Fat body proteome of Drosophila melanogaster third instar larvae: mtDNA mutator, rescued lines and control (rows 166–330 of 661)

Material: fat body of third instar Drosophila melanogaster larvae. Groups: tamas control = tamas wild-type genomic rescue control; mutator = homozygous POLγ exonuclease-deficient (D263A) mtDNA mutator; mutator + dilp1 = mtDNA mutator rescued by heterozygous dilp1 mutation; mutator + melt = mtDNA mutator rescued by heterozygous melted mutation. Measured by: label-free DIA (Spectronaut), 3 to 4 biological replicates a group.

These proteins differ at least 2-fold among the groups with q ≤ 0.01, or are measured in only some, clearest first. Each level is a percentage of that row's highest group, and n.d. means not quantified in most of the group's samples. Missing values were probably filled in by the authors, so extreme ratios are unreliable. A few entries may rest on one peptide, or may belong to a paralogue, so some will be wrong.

Symbol,Accession,Description,tamas control,mutator,mutator + dilp1,mutator + melt
GstE3,A1ZB68,FI01423p,24,100,27,41
Dmel\CG6830,Q9VGJ8,RE03989p,20,15,34,100
Dmel\CG2064,A1Z729,NADP-retinol dehydrogenase,18,66,83,100
Lsp1alpha,P11995,Larval serum protein 1 alpha chain,100,59,11,44
Dmel\CG13659,Q9VBS9,IP11858p,18,11,48,100
Dmel\CG4872,Q8SY58,Ketimine reductase mu-crystallin,20,100,84,86
Dmel\CG18327,A1Z9L9,"Uncharacterized protein, isoform A",22,100,28,75
Tmem63,Q6NP91,Mechanosensitive cation channel Tmem63,14,100,40,31
Slc45-1,Q9VSV1,LP09277p,100,24,15,29
Tspo,Q9VPR1,GH02075p,16,100,47,95
Dmel\CG8468,Q7K1L4,SD10469p,18,48,55,100
MagR,Q8T3X9,"Iron-sulfur cluster assembly 1 homolog, mitochondrial",19,41,100,71
Pi3K68D,Q7K3H0,Phosphatidylinositol-4-phosphate 3-kinase,19,100,29,95
Dmel\CG10514,Q9VBT6,LP23833p,22,58,54,100
Hayan,A8JUP7,Serine protease Hayan,100,25,14,18
CK02422a,A1Z8L7,"Uncharacterized protein, isoform C",100,10,21,56
Pomp,Q9VIJ5,GEO05038p1,38,13,100,45
Dmel\CG1774,Q9V9W4,GH08048p,37,100,19,27
Dmel\CG3662,Q9VPT9,Integral membrane protein 2,100,87,18,26
Cyp4p1,Q9V558,Cytochrome P450 4p1,52,100,29,39
anon2A5,Q9VES8,RE28913p,26,31,100,73
Pgant6,Q6WV16,N-acetylgalactosaminyltransferase 6,13,82,100,80
Dmel\CG7272,Q9VUN8,Sugar transporter SWEET,18,10,100,45
Ugt37A3,Q9VG29,UDP-glycosyltransferase family 37 member A3,14,30,59,100
LP06294.5prime,Q9W3W9,LP17136p,33,100,12,71
Nepl21,Q9Y136,Neprilysin-like 21,100,61,24,32
egr,Q8MUJ1,Tumor necrosis factor family member eiger,93,100,30,24
CtsF,Q9VN93,Cathepsin F,100,99,22,30
P5CS,Q9VNW6,Delta-1-pyrroline-5-carboxylate synthase,33,100,32,34
CG2640,Q9VI66,GH28833p,100,20,70,82
Cyp6a13,Q9V4U9,Probable cytochrome P450 6a13,99,17,95,100
WUN-like,Q9VNT8,GH04282p,11,11,100,73
Nep2,A0A0B4K692,Neprilysin-2,58,100,28,36
Dmel\CG5114,M9NE98,"Uncharacterized protein, isoform B",24,12,100,58
Mdr49,Q00449,Multidrug resistance protein homolog 49,19,100,20,30
Ugt36D1,Q9VJ46,UDP-glucuronosyltransferase,34,100,21,26
Dmel\CG7322,Q9VWP2,RH57257p,100,30,77,62
CREG,Q9VEK7,"Cellular repressor of E1A-stimulated genes, isoform A",54,100,17,40
Nup58,Q9VDV3,Nuclear pore complex protein Nup58,13,34,100,58
mat,Q9W0L3,Uncharacterized protein,12,100,14,17
CG3527,Q9W4J5,Ribosomal RNA small subunit methyltransferase NEP1,15,27,100,50
Dmel\CG13907,Q9W0L6,GH22266p,16,65,59,100
Acer,Q9VLJ6,Angiotensin-converting enzyme-related protein,100,47,32,25
Iyd,E1JIB2,Iodotyrosine deiodinase,20,100,21,20
Ugt37D1,Q9VJH8,FI03416p,25,38,66,100
Dmel\CG43318,A0A0B4K7B4,Uncharacterized protein,12,13,100,23
mRpL22,Q9VXB5,Large ribosomal subunit protein uL22m,15,53,100,74
Dmel\CG6733,Q9VCQ9,N-acyl-aliphatic-L-amino acid amidohydrolase,20,58,25,100
Dmel\CG12499,Q9VD07,Nucleolar pre-ribosomal-associated protein 1,14,29,100,28
CG8966,B7Z0Q4,"Kin of rumpel, isoform B",15,64,33,100
Dmel\CG31075,Q9VB96,"Uncharacterized protein, isoform A",100,31,58,48
Gel,Q07171,Gelsolin,100,66,28,37
fon,Q9VIX7,"Fondue, isoform B",100,33,22,33
Pfas,P35421,Phosphoribosylformylglycinamidine synthase,100,33,29,38
Pxn,Q9VZZ4,Peroxidasin,100,96,34,26
Fatp3,Q8SXR7,"Fatty acid transport protein 3, isoform A",100,24,33,45
mRF1,Q9VK20,LD18447p,15,40,100,81
magu,A4UZB1,"Magu, isoform F",37,100,19,15
Spn77Ba,Q0E8C8,Serine protease inhibitor 77Ba,99,100,37,29
Dmel\CG12224,Q9VGF2,Aldo_ket_red domain-containing protein,16,100,62,97
Dmel\CG7488,Q9VG07,"GTPase Era, mitochondrial",14,74,99,100
Ugt35B1,Q9VGT0,UDP-glucuronosyltransferase,13,15,28,100
PH4alphaEFB,Q9VA69,Procollagen-proline 4-dioxygenase,66,29,100,69
Dmel\CG1673,Q9VYD5,Branched-chain-amino-acid aminotransferase,21,23,97,100
l(1)G0020,Q9W3C1,RNA cytidine acetyltransferase,12,19,100,15
BcDNA:GM08588,Q8IRE5,RH23915p,100,59,17,42
G6pd,P12646,Glucose-6-phosphate 1-dehydrogenase,91,26,100,75
Dmel\CG8665,Q9VIC9,10-formyltetrahydrofolate dehydrogenase,100,31,32,25
yellow-f,Q9VG09,L-dopachrome tautomerase yellow-f,100,39,17,20
CG5134,E1JGK8,"Uncharacterized protein, isoform A",100,22,44,26
crq,Q27367,Protein croquemort,43,100,29,34
l(2)k09913,A0A0B4LG95,"Lethal (2) k09913, isoform F",43,100,33,30
Men,Q9VG31,Malic enzyme,29,100,52,62
GstD9,Q9VGA0,"Glutathione S transferase D9, isoform A",33,41,67,100
Lsp1gamma,P11997,Larval serum protein 1 gamma chain,100,65,17,56
Syx8,Q9VV76,Syntaxin 8,60,100,17,50
hll,Q9V3U0,Long-chain-fatty-acid--CoA ligase heimdall,100,19,36,22
vas,P09052,ATP-dependent RNA helicase vasa,15,20,100,42
38C.55,Q9VIM0,Lysosomal Pro-X carboxypeptidase,71,100,27,39
Mcad,Q9VSA3,"Medium-chain specific acyl-CoA dehydrogenase, mitochondrial",29,100,29,33
Men-b,Q9VB69,Malic enzyme,21,53,35,100
Dmel\CG2076,Q9VZ34,RH72958p,20,76,97,100
Dmel\CG34284,Q6IJR5,HDC14388,25,59,55,100
GstD3,Q9VG97,Inactive glutathione S-transferase D3,100,16,39,34
Cyp9c1,Q9W130,Cytochrome P450 9c1,100,34,49,36
BG:DS00941.11,Q961T9,GH07914p,100,27,37,47
rdgBbeta,Q9U9P7,Cytoplasmic phosphatidylinositol transfer protein 1,17,22,100,77
EG:BACR7A4.14,Q9U1L2,EG:BACR7A4.14 protein,31,31,80,100
Tl,P08953,Protein toll,47,100,34,24
Dmel\CG9498,Q9VMF0,FI04444p,34,34,100,98
Cpr60D,Q8MLN7,"Cuticular protein 60D, isoform A",15,100,100,33
CG8745,Q9VU95,Alanine--glyoxylate aminotransferase 2-like,100,29,36,38
Dmel\CG2233,Q9W3L4,GH20802p,100,80,32,24
CG1827,Q8MR45,Putative N(4)-(beta-N-acetylglucosaminyl)-L-asparaginase CG1827,95,100,28,33
mRpL17,Q9W0S6,"39S ribosomal protein L17, mitochondrial",31,28,100,83
mlt,Q7K549,GH13040p,100,92,26,65
CG3224,Q9W3Y0,Zinc finger protein 593 homolog,19,36,100,44
Eaat1,A0A6H2EIE0,Amino acid transporter,28,100,32,30
Dmel\CG9259,Q9VIG3,IP12580p1,24,45,40,100
BcDNA:RH42907,Q8IQB7,MIP21654p,100,97,27,43
Dmel\CG10073,A0A0B4KFC9,FXNA-like protease,26,100,60,56
RpL36A,Q9VLT7,IP17351p,45,15,100,42
Dmel\CG8097,Q9VXT0,RE16047p,16,15,100,47
Dmel\CG15739,Q9VYT0,RE04130p,16,100,40,43
GstD10,Q9VGA1,"Glutathione S transferase D10, isoform A",49,19,72,100
Dmel\CG11892,Q7K025,GH09761p,26,61,45,100
Hf,Q9VIQ4,GH03980p,100,27,20,38
pinta,Q9VD09,Retinol-binding protein pinta,33,100,23,33
Dmel\CG6465,Q9I7K3,N-acyl-L-amino-acid amidohydrolase,26,100,43,87
anon-WO02059370.13,Q9VDT5,Carboxypeptidase,38,100,24,30
Atg8b,Q9VEG5,"Autophagy-related 8b, isoform A",100,75,26,40
Lrt,A1ZBX8,"Leucine-rich tendon-specific protein, isoform B",100,55,16,15
su(r),Q9W374,Dihydropyrimidine dehydrogenase,100,36,78,69
CK02656,Q9VPJ9,"Uncharacterized protein, isoform B",65,100,43,32
AdSL,Q9VEP6,Adenylosuccinate lyase,100,34,55,44
Dmel\CG8389,Q0E960,"Uncharacterized protein, isoform A",100,44,19,32
Cyp6a9,Q27594,Cytochrome P450 6a9,62,100,20,26
GNBP3,Q9NHA8,Gram-negative bacteria-binding protein 3,100,83,23,37
hui,Q7JVV8,CG10200,17,74,100,25
t,Q9W369,Beta-alanyl-dopamine/carcinine hydrolase,25,57,66,100
CaMKII,Q00168,Calcium/calmodulin-dependent protein kinase type II alpha chain,100,30,26,27
BG:DS01759.2,Q9V3Y7,"Uncharacterized protein, isoform A",86,100,27,33
Hsp23,P02516,Heat shock protein 23,100,24,18,32
Acaa,Q9VL70,HL08109p,34,100,36,44
Roe1,P48604,"GrpE protein homolog, mitochondrial",36,58,100,85
hoe1,Q8I930,GH14147p,22,100,76,43
Dmel\CG9837,E1JIF5,"Uncharacterized protein, isoform D",100,22,26,29
ImpL2,Q09024,Neural/ectodermal development factor IMP-L2,39,100,24,26
whd,Q7JQH9,Carnitine O-palmitoyltransferase,44,100,34,40
CG2200,Q9VYH3,Probable alpha-aspartyl dipeptidase,35,100,81,78
Tsf1,Q9VWV6,Transferrin,27,100,20,30
Tep2,Q9NFV7,CD109 antigen,89,100,37,32
CG31879,Q7KTG0,LD45607p,23,34,100,91
Dmel\CG4586,Q9W3U0,Acyl-coenzyme A oxidase,100,34,65,67
SCaMC,M9PF04,"Short Calcium-binding mitochondrial carrier, isoform D",22,100,47,66
Oatp74D,Q9VVH9,Solute carrier organic anion transporter family member 74D,100,81,36,30
BEST:GH11240,Q9VC18,5-aminoimidazole-4-carboxamide ribonucleotide formyltransferase,100,30,30,31
Dmel\CG10562,Q961Q8,GH10454p,19,38,44,100
Ppt1,Q9W3C7,Palmitoyl-protein thioesterase 1,39,100,26,38
trol,M9NES6,"Terribly reduced optic lobes, isoform AU",62,100,30,38
Dmel\CG12848,Q9W114,IP05433p,17,33,100,80
FOHSDR,Q9VDC0,GH01837p,36,100,28,44
HL03644,Q9W043,GH02816p,76,100,31,30
LManII,Q8IPB7,Alpha-mannosidase,88,100,31,46
Cyp6a8,Q27593,Cytochrome P450 6a8,43,47,25,100
AttC,Q95NH6,Attacin-C,28,100,18,31
LRP1,A0A0B4KFD1,"LDL receptor protein 1, isoform F",78,100,32,35
CG8728-RA,Q7K3W2,Alpha-MPP,38,71,99,100
Acbp7,Q9VQI6,LD25952p,69,100,25,40
Dmel\CG3663,Q9W127,Isochorismatase domain-containing protein 1,97,100,38,41
Rs1,Q7JQN4,RNA helicase,24,34,100,60
CysRS-m,Q7K3P0,Cysteinyl-tRNA synthetase,19,54,90,100
Nha2,Q9VCS7,GH07323p,53,100,30,46
DPCoAC,A0A0B4LIE8,"Dephosphocoenzyme A carrier, isoform D",23,96,52,100
Abcd3,M9PF96,"Peroxisomal membrane protein 70 kDa, isoform C",38,100,33,40
Sap-r,Q8IMH4,"Saposin-related, isoform B",100,59,38,30
CG5741,M9PEU6,"Uncharacterized protein, isoform F",28,24,100,42
Fuca,Q9VTJ4,Putative alpha-L-fucosidase,24,100,22,23
Dmel\CG17544,Q9VIX4,Acyl-coenzyme A oxidase,25,80,100,87
Decay,Q9VET9,AT03047p,100,24,61,69
SPH208,Q8IP30,Peptidase S1 domain-containing protein,49,100,29,22
Ndae1,M9PB59,Anion exchange protein,27,100,43,83
Ppn,Q868Z9,Papilin,54,100,32,31
mv,Q9W060,Lysosomal-trafficking regulator,100,88,26,34
DOR,M9NFM7,"Diabetes and obesity regulated, isoform G",100,24,70,41